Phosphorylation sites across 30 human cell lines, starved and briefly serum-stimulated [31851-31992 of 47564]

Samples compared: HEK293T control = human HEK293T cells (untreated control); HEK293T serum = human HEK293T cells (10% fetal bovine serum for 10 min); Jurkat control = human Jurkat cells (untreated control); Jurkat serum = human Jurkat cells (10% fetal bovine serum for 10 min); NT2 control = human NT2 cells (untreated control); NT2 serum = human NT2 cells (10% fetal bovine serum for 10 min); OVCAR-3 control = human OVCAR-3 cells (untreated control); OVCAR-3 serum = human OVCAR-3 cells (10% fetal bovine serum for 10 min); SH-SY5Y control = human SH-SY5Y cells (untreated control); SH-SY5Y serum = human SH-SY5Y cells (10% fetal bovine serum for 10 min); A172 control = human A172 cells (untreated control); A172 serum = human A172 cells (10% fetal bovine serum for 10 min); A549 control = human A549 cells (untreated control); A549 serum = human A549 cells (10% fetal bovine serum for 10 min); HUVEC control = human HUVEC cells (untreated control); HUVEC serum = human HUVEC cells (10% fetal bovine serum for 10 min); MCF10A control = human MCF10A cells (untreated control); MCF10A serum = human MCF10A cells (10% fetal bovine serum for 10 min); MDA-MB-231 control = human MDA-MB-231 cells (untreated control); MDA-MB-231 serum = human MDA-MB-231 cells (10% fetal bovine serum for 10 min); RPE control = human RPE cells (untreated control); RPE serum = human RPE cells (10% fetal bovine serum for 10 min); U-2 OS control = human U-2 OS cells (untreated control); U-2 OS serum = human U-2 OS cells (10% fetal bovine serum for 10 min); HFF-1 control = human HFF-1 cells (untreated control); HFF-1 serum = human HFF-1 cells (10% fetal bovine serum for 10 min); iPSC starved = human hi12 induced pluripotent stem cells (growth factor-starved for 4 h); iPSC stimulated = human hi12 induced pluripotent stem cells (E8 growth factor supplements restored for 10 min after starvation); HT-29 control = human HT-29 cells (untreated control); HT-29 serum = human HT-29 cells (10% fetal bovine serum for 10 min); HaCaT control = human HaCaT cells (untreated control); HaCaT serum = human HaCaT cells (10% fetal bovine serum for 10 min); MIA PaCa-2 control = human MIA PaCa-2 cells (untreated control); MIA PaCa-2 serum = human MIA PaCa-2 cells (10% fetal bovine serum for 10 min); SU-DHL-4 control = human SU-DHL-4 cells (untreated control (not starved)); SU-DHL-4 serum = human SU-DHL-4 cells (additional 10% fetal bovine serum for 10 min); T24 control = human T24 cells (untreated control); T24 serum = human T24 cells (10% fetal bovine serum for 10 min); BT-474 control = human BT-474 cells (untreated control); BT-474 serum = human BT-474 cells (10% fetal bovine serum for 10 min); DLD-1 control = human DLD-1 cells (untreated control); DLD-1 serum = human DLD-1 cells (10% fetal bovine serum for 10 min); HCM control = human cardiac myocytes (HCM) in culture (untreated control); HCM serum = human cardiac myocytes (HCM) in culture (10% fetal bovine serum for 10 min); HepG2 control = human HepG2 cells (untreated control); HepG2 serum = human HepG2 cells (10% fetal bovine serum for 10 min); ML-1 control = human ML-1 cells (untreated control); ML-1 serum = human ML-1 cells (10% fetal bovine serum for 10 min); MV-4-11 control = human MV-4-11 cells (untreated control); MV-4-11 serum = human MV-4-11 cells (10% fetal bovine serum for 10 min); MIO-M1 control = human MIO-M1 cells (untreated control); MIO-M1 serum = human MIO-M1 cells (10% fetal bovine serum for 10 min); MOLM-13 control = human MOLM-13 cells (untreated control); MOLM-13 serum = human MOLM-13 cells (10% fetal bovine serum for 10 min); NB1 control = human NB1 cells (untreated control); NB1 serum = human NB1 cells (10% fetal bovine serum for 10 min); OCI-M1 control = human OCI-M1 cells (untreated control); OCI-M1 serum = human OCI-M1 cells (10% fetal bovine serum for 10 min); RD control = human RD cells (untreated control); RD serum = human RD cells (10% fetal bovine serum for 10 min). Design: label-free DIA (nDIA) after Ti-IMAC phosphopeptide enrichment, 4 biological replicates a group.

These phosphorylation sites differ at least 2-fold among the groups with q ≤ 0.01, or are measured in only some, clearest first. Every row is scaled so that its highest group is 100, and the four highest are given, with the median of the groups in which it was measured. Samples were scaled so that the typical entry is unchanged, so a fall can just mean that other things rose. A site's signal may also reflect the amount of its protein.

symbol	residue	protein_id	levels
RPL18	S41	Q07020	MOLM-13 serum (100), MOLM-13 control (78), Jurkat serum (6), Jurkat control (4)
SRRM2	T1003	Q9UQ35	MIA PaCa-2 serum (100), HepG2 serum (96), MCF10A control (93), HepG2 control (91), median of 60 (62)
RPS6KB1	Y474	P23443	BT-474 serum (100), U-2 OS serum (51), HUVEC serum (45), BT-474 control (39), median of 8 (30)
MAPKAPK2	Y225	P49137	A172 serum (100), RPE control (31), RPE serum (3), A172 control (<1)
MAP7D1	S252	Q3KQU3	RD control (100), RD serum (79), HCM control (61), MIO-M1 control (38), median of 12 (16)
TCOF1	S475	Q13428	MIA PaCa-2 control (100), HepG2 control (35), A549 serum (35), HepG2 serum (24), median of 14 (9)
SREK1	S171	Q8WXA9	DLD-1 control (100), MIA PaCa-2 serum (90), ML-1 control (75), MIA PaCa-2 control (71), median of 38 (39)
WDFY3	S1940	Q8IZQ1	HFF-1 control (100), RPE control (89), ML-1 control (78), ML-1 serum (48), median of 16 (26)
GFER	S59	P55789	OCI-M1 control (100), OCI-M1 serum (97), OVCAR-3 serum (69), iPSC starved (63), median of 20 (35)
DDX20	S695	Q9UHI6	MOLM-13 serum (100), iPSC stimulated (96), MOLM-13 control (69), SU-DHL-4 serum (67), median of 34 (36)
EPHB2	Y780	P29323	A549 control (100), A549 serum (76), HUVEC serum (63), HaCaT serum (51), median of 16 (28)
ARHGAP4	S304	P98171	OCI-M1 control (100), OCI-M1 serum (92), MOLM-13 control (22), MOLM-13 serum (21), median of 8 (14)
FLG	S2450	P20930	OVCAR-3 serum (100), OVCAR-3 control (97), HaCaT control (6), HaCaT serum (5)
SF3B1	T303	O75533	HaCaT control (100), MOLM-13 control (87), OCI-M1 control (83), MOLM-13 serum (82), median of 60 (35)
PAX5	S206	Q02548	SU-DHL-4 control (100), SU-DHL-4 serum (88), NB1 control (7), NB1 serum (7)
TC2N	S168	Q8N9U0	BT-474 serum (100), BT-474 control (84), HT-29 serum (23), HT-29 control (21), median of 6 (21)
CCDC93	S552	Q567U6	MDA-MB-231 serum (100), U-2 OS control (87), U-2 OS serum (78), DLD-1 serum (71), median of 30 (32)
CNP	S9	P09543	ML-1 control (100), HEK293T control (95), ML-1 serum (82), MDA-MB-231 control (68), median of 18 (16)
WDR62	S1325	O43379	MDA-MB-231 control (100), MDA-MB-231 serum (38), A172 control (34), A172 serum (23), median of 14 (12)
ARHGEF17	T150	Q96PE2	HFF-1 serum (100), HUVEC serum (54), U-2 OS control (45), HFF-1 control (15), median of 6 (15)
PITPNM2	S644	Q9BZ72	BT-474 serum (100), HaCaT control (78), MIA PaCa-2 control (77), NT2 control (55), median of 18 (19)
HIRIP3	S555	Q9BW71	Jurkat control (100), Jurkat serum (<1)
PSD4	S1022	Q8NDX1	SU-DHL-4 serum (100), Jurkat serum (84), MV-4-11 control (72), SU-DHL-4 control (66), median of 10 (31)
ESYT2	Y824	A0FGR8	MV-4-11 serum (100), MV-4-11 control (90), MOLM-13 serum (78), MOLM-13 control (68), median of 6 (68)
DUOX1	S634	Q9NRD9	HaCaT serum (100), HaCaT control (64), MCF10A serum (5), ML-1 control (4), median of 6 (4)
C6orf132	S1151	Q5T0Z8	OVCAR-3 control (100), OVCAR-3 serum (77), DLD-1 control (49), DLD-1 serum (2)
VAT1	T80	Q99536	MOLM-13 serum (100), MOLM-13 control (99), OCI-M1 control (38), OCI-M1 serum (25), median of 8 (10)
IMPACT	S297	Q9P2X3	HaCaT control (100), HaCaT serum (83), MIA PaCa-2 control (50), NT2 control (43), median of 12 (29)
WNK3	S49	Q9BYP7	NT2 serum (100), iPSC stimulated (59), NT2 control (56), OVCAR-3 control (52), median of 14 (24)
SYNPO	S890	Q8N3V7	A172 control (100), HFF-1 control (96), U-2 OS control (88), U-2 OS serum (86), median of 18 (41)
PACS1	S430	Q6VY07	T24 serum (100), BT-474 serum (99), BT-474 control (83), MIO-M1 control (79), median of 12 (63)
PLCB3	S270	Q01970	HT-29 serum (100), HT-29 control (81), BT-474 serum (78), NB1 serum (76), median of 30 (25)
ZFAND5	T98	O76080	ML-1 control (100), ML-1 serum (66), RD control (47), A172 control (24), median of 10 (20)
INA	S26	Q16352	NB1 serum (100), NB1 control (93), NT2 control (4), NT2 serum (2)
STAT5B	S127	P51692	MDA-MB-231 control (100), MDA-MB-231 serum (96), ML-1 control (81), ML-1 serum (76), median of 14 (42)
SMURF2	T249	Q9HAU4	HUVEC serum (100), HUVEC control (81), BT-474 control (25), BT-474 serum (18), median of 8 (16)
NFAT5	S434	O94916	HepG2 control (100), HepG2 serum (99), MIA PaCa-2 serum (38), T24 control (36), median of 8 (12)
NOVA2	T15	Q9UNW9	HUVEC control (100), HUVEC serum (77), U-2 OS control (32), U-2 OS serum (19), median of 8 (13)
NECTIN4	T447	Q96NY8	HaCaT serum (100), BT-474 serum (70), BT-474 control (56), HaCaT control (48), median of 8 (35)
FAM83B	S780	Q5T0W9	OVCAR-3 control (100), OVCAR-3 serum (64), MCF10A serum (28), HT-29 control (24), median of 12 (6)
SCYL1	T741	Q96KG9	HCM serum (100), HCM control (70), MIO-M1 control (67), BT-474 serum (24), median of 10 (11)
ANKRD6	S289	Q9Y2G4	A172 control (100), HEK293T control (80), MDA-MB-231 serum (76), HEK293T serum (66), median of 8 (56)
ASAP3	S862	Q8TDY4	HaCaT control (100), SH-SY5Y control (59), HaCaT serum (57), OVCAR-3 control (44), median of 20 (16)
STK4	S438	Q13043	MOLM-13 serum (100), HepG2 control (53), MOLM-13 control (47), OCI-M1 serum (40), median of 14 (8)
DOCK11	S1214	Q5JSL3	MV-4-11 control (100), MV-4-11 serum (69), SU-DHL-4 serum (47), SU-DHL-4 control (42), median of 8 (11)
FNBP4	S435	Q8N3X1	SU-DHL-4 serum (100), Jurkat serum (98), Jurkat control (79), U-2 OS serum (76), median of 28 (46)
SIPA1	S837	Q96FS4	MV-4-11 control (100), MV-4-11 serum (88), HUVEC control (72), HUVEC serum (71), median of 12 (39)
SIPA1L2	S383	Q9P2F8	ML-1 control (100), ML-1 serum (58), OVCAR-3 control (53), NT2 control (35), median of 18 (10)
MYO1F	S671	O00160	MV-4-11 control (100), MV-4-11 serum (99), MOLM-13 serum (35), MOLM-13 control (24), median of 6 (24)
CNTLN	S5	Q9NXG0	A172 control (100), T24 serum (59), NT2 control (49), A172 serum (48), median of 14 (32)
RAPGEF2	S583	Q9Y4G8	NT2 serum (100), NT2 control (<1)
SETD1A	S468	O15047	RD control (100), RD serum (99), MOLM-13 control (58), Jurkat serum (54), median of 32 (27)
PRMT1	T247	Q99873	RPE control (100), RPE serum (76), MIA PaCa-2 control (74), MIA PaCa-2 serum (54), median of 6 (54)
ATXN2L	S634	Q8WWM7	A549 control (100), HepG2 control (97), A549 serum (90), HepG2 serum (89), median of 60 (59)
ZMAT3	S16	Q9HA38	HUVEC serum (100), MCF10A control (98), HepG2 control (79), HUVEC control (69), median of 18 (28)
PLEKHA7	S569	Q6IQ23	A549 serum (100), HepG2 control (72), HaCaT serum (65), HepG2 serum (48), median of 8 (45)
LARP1	S849	Q6PKG0	SH-SY5Y control (100), SH-SY5Y serum (<1)
MGA	Y855	Q8IWI9	SH-SY5Y control (100), SH-SY5Y serum (70), HaCaT control (68), HEK293T serum (60), median of 20 (37)
ERRFI1	S273	Q9UJM3	MIA PaCa-2 control (100), MIA PaCa-2 serum (63), T24 serum (12), ML-1 control (5), median of 8 (4)
PPP4R2	S159	Q9NY27	NT2 control (100), MV-4-11 serum (99), HEK293T control (96), SU-DHL-4 control (95), median of 60 (55)
FLNB	T2141	O75369	HUVEC control (100), HUVEC serum (88), MIO-M1 serum (5), A172 control (4), median of 6 (4)
PTPN14	Y439	Q15678	HEK293T control (100), HEK293T serum (87), iPSC stimulated (30), iPSC starved (25), median of 6 (25)
ARHGAP27	T680	Q6ZUM4	OVCAR-3 control (100), HaCaT serum (85), OVCAR-3 serum (82), MV-4-11 serum (40), median of 18 (19)
MED12	S2163	Q93074	ML-1 serum (100), MV-4-11 control (84), HUVEC serum (29), ML-1 control (12), median of 6 (12)
MAP3K4	S1135	Q9Y6R4	MOLM-13 serum (100), MOLM-13 control (87), HepG2 serum (60), SH-SY5Y control (29), median of 34 (14)
FXR2	S192	P51116	OCI-M1 control (100), OCI-M1 serum (77), SU-DHL-4 serum (71), SU-DHL-4 control (60), median of 10 (43)
MORF4L2	S15	Q15014	OVCAR-3 serum (100), OVCAR-3 control (90), NT2 control (64), T24 serum (59), median of 12 (26)
ZC3H18	S78	Q86VM9	SU-DHL-4 serum (100), MIA PaCa-2 control (84), MIA PaCa-2 serum (76), SU-DHL-4 control (71), median of 10 (20)
RAD18	S142	Q9NS91	RD control (100), RD serum (97), OCI-M1 control (85), OCI-M1 serum (69), median of 8 (46)
RBM15	S253	Q96T37	OCI-M1 control (100), OCI-M1 serum (74), iPSC stimulated (21), iPSC starved (14), median of 12 (8)
ITPRID2	S111	P28290	A172 serum (100), RPE serum (88), A172 control (83), U-2 OS serum (75), median of 8 (66)
SLC12A8	S511	A0AV02	OVCAR-3 serum (100), OVCAR-3 control (31), MCF10A serum (24), DLD-1 serum (7), median of 6 (7)
HSPH1	S852	Q92598	SU-DHL-4 serum (100), HaCaT control (74), HaCaT serum (69), SU-DHL-4 control (32), median of 6 (32)
STX4	Y251	Q12846	HFF-1 serum (100), HCM serum (84), BT-474 control (62), HCM control (50), median of 14 (32)
DNM1L	S126	O00429	OCI-M1 serum (100), OCI-M1 control (93), SU-DHL-4 control (7), SU-DHL-4 serum (4), median of 6 (4)
HUWE1	S3753	Q7Z6Z7	MV-4-11 control (100), MV-4-11 serum (95), MOLM-13 control (30), MOLM-13 serum (17), median of 6 (17)
SYTL5	S147	Q8TDW5	A549 control (100), HT-29 control (75), HT-29 serum (73), A549 serum (65), median of 20 (40)
SF3B1	T313	O75533	HepG2 serum (100), HepG2 control (96), RPE control (88), HaCaT control (80), median of 60 (56)
PPFIBP2	S454	Q8ND30	BT-474 control (100), BT-474 serum (77), DLD-1 control (37), DLD-1 serum (11), median of 6 (11)
BLTP3B	S976	A0JNW5	NT2 control (100), Jurkat control (57), NT2 serum (48), Jurkat serum (45), median of 12 (16)
APBB2	S341	Q92870	HUVEC control (100), HUVEC serum (80), A172 control (72), A172 serum (59), median of 22 (26)
ZGRF1	T1159	Q86YA3	MOLM-13 control (100), SH-SY5Y control (81), MOLM-13 serum (77), OVCAR-3 serum (71), median of 14 (29)
PIP5K1A	S71	Q99755	SU-DHL-4 serum (100), SU-DHL-4 control (59), MIA PaCa-2 serum (39), MIA PaCa-2 control (29), median of 10 (9)
PLPPR4	S438	Q7Z2D5	SH-SY5Y serum (100), SH-SY5Y control (61), HFF-1 serum (57), HFF-1 control (50), median of 8 (19)
ADD3	S664	Q9UEY8	iPSC stimulated (100), HT-29 control (95), iPSC starved (84), Jurkat serum (82), median of 32 (36)
ARID5B	T645	Q14865	OVCAR-3 serum (100), OVCAR-3 control (100), HFF-1 serum (83), ML-1 serum (29), median of 12 (19)
HECTD1	S2092	Q9ULT8	OCI-M1 control (100), OCI-M1 serum (26), MIO-M1 serum (7), HEK293T serum (6), median of 8 (6)
RGL3	S40	Q3MIN7	OVCAR-3 serum (100), OVCAR-3 control (96), ML-1 control (55), HT-29 control (54), median of 8 (52)
SUPT6H	T619	Q7KZ85	Jurkat serum (100), A172 control (61), HEK293T control (49), OCI-M1 serum (48), median of 24 (29)
TEF	S32	Q10587	T24 serum (100), T24 control (100), HaCaT serum (53), U-2 OS serum (50), median of 10 (32)
CRTC2	T497	Q53ET0	MV-4-11 serum (100), MIA PaCa-2 serum (53), SH-SY5Y control (15), OCI-M1 control (13), median of 8 (10)
KAT2B	T119	Q92831	SU-DHL-4 control (100), SU-DHL-4 serum (44), NB1 control (14), HCM control (13), median of 20 (8)
PHACTR4	T458	Q8IZ21	U-2 OS control (100), HepG2 control (48), RD control (39), RD serum (35), median of 14 (17)
RBM15	S700	Q96T37	HepG2 serum (100), MCF10A control (90), HepG2 control (83), HT-29 control (81), median of 60 (56)
PPP1R12A	S591	O14974	HCM control (100), HCM serum (<1)
SCAF4	S656	O95104	SU-DHL-4 control (100), NT2 control (87), HUVEC serum (87), DLD-1 serum (84), median of 60 (58)
SLC1A5	S27	Q15758	MV-4-11 serum (100), MV-4-11 control (98), iPSC stimulated (46), iPSC starved (33), median of 24 (6)
MAGI1	S209	Q96QZ7	HCM serum (100), HCM control (95), HFF-1 control (56), MIO-M1 serum (34), median of 20 (13)
TRA2B	S16	P62995	Jurkat control (100), SU-DHL-4 serum (51), SU-DHL-4 control (48), OVCAR-3 serum (34), median of 8 (30)
LDB3	S129	O75112	RPE control (100), HFF-1 control (68), RPE serum (36), NB1 control (30), median of 8 (19)
EIF6	S87	P56537	SU-DHL-4 serum (100), MOLM-13 serum (81), BT-474 control (68), MCF10A serum (64), median of 20 (16)
ATAD2B	S372	Q9ULI0	BT-474 serum (100), BT-474 control (62), HepG2 serum (20), SH-SY5Y control (18), median of 20 (12)
MAP1A	S1004	P78559	HFF-1 serum (100), ML-1 serum (58), HCM serum (56), RD control (50), median of 20 (31)
NGFR	S425	P08138	RD serum (100), RD control (100), MCF10A control (8), NB1 control (7), median of 6 (7)
TWF1	S2	Q12792	OVCAR-3 serum (100), OVCAR-3 control (71), HCM serum (24), T24 serum (18), median of 10 (14)
NFRKB	S1291	Q6P4R8	HepG2 serum (100), SU-DHL-4 control (97), HepG2 control (96), SU-DHL-4 serum (87), median of 60 (61)
UTP3	S223	Q9NQZ2	NB1 serum (100), iPSC stimulated (45), iPSC starved (35), NT2 serum (33), median of 12 (19)
ATXN2L	T632	Q8WWM7	RD serum (100), RD control (72), ML-1 control (70), RPE control (62), median of 12 (43)
NHSL1	S1190	Q5SYE7	NT2 control (100), U-2 OS serum (4), U-2 OS control (2), NT2 serum (<1)
POM121	S712	Q96HA1	A172 control (100), DLD-1 control (56), A172 serum (1), DLD-1 serum (<1)
RAB11FIP2	S382	Q7L804	OVCAR-3 serum (100), OVCAR-3 control (61), HFF-1 serum (36), HFF-1 control (4), median of 6 (4)
SOX13	S98	Q9UN79	NT2 serum (100), NT2 control (99), iPSC starved (72), BT-474 serum (70), median of 14 (32)
ADD3	S621	Q9UEY8	HCM control (100), HCM serum (65), HT-29 control (11), DLD-1 serum (9), median of 6 (9)
HNRNPA2B1	S225	P22626	MOLM-13 serum (100), SU-DHL-4 serum (97), SU-DHL-4 control (88), MIA PaCa-2 serum (87), median of 60 (61)
AHDC1	Y1020	Q5TGY3	ML-1 serum (100), ML-1 control (63), U-2 OS serum (45), U-2 OS control (10), median of 6 (10)
RBMX	S88	P38159	SU-DHL-4 control (100), SU-DHL-4 serum (91), NT2 control (88), NT2 serum (85), median of 60 (51)
PKP4	S106	Q99569	OVCAR-3 control (100), HT-29 control (82), OVCAR-3 serum (69), HepG2 control (66), median of 18 (25)
GAPVD1	S1096	Q14C86	OCI-M1 serum (100), MV-4-11 serum (80), OCI-M1 control (79), MOLM-13 serum (75), median of 20 (17)
MGA	S451	Q8IWI9	MCF10A serum (100), MCF10A control (<1)
RPS6KA3	S325	P51812	HepG2 control (100), HepG2 serum (93), MOLM-13 serum (40), MOLM-13 control (39), median of 12 (12)
KANK4	S554	Q5T7N3	HepG2 serum (100), MIA PaCa-2 serum (91), HepG2 control (86), MIA PaCa-2 control (81), median of 6 (81)
MAPDA	S243	Q6DHV7	U-2 OS serum (100), U-2 OS control (79), A172 serum (53), NB1 serum (43), median of 24 (20)
MORC2	S705	Q9Y6X9	OCI-M1 control (100), OCI-M1 serum (84), HepG2 control (55), BT-474 serum (45), median of 30 (24)
RAB3C	S198	Q96E17	SH-SY5Y control (100), SH-SY5Y serum (97), NB1 control (83), NB1 serum (50), median of 8 (21)
ATG16L2	S278	Q8NAA4	MV-4-11 serum (100), MV-4-11 control (93), MOLM-13 control (16), OCI-M1 control (14), median of 6 (14)
EFL1	S948	Q7Z2Z2	OCI-M1 control (100), ML-1 control (61), OCI-M1 serum (52), Jurkat serum (40), median of 14 (16)
TTLL12	S348	Q14166	MOLM-13 serum (100), MOLM-13 control (92), MV-4-11 serum (8), SU-DHL-4 control (7), median of 6 (7)
DNMT3B	S390	Q9UBC3	iPSC starved (100), iPSC stimulated (97), NT2 control (31), NT2 serum (<1)
JARID2	S532	Q92833	iPSC stimulated (100), iPSC starved (89), MOLM-13 control (37), MV-4-11 control (31), median of 16 (13)
CKS1B	S51	P61024	A172 serum (100), A172 control (91), U-2 OS control (88), SH-SY5Y serum (84), median of 14 (62)
CEP170	S1384	Q5SW79	HCM serum (100), HCM control (86), HEK293T control (8), MDA-MB-231 serum (6), median of 6 (6)
ADAR	S814	P55265	SU-DHL-4 control (100), SU-DHL-4 serum (78), OCI-M1 control (38), ML-1 serum (15), median of 12 (8)
WDR77	T197	Q9BQA1	A549 control (100), A549 serum (96), HFF-1 control (26), HFF-1 serum (23), median of 8 (13)
GLUD1	S370	P00367	HepG2 serum (100), HepG2 control (75), MV-4-11 serum (4), HFF-1 control (3), median of 8 (3)
RASA3	S282	Q14644	MOLM-13 serum (100), OCI-M1 control (100), MOLM-13 control (86), OCI-M1 serum (48), median of 10 (35)
SNW1	S234	Q13573	RPE control (100), RD control (89), HT-29 control (74), RD serum (45), median of 12 (28)
ANK3	S2550	Q12955	HCM serum (100), OVCAR-3 control (39), HCM control (37), OVCAR-3 serum (25), median of 6 (25)
IGDCC4	S1011	Q8TDY8	RD serum (100), RD control (29), MIO-M1 serum (18), MIO-M1 control (8), median of 6 (8)
BRD2	S749	P25440	HEK293T serum (100), HEK293T control (97), OVCAR-3 serum (33), OVCAR-3 control (1)
GON4L	S175	Q3T8J9	iPSC stimulated (100), iPSC starved (59), RD serum (50), HEK293T serum (47), median of 18 (12)
POGZ	S1366	Q7Z3K3	SU-DHL-4 serum (100), SU-DHL-4 control (72), OVCAR-3 serum (60), Jurkat serum (47), median of 8 (39)
NUMBL	S411	Q9Y6R0	U-2 OS control (100), HEK293T serum (90), U-2 OS serum (70), HEK293T control (52), median of 30 (17)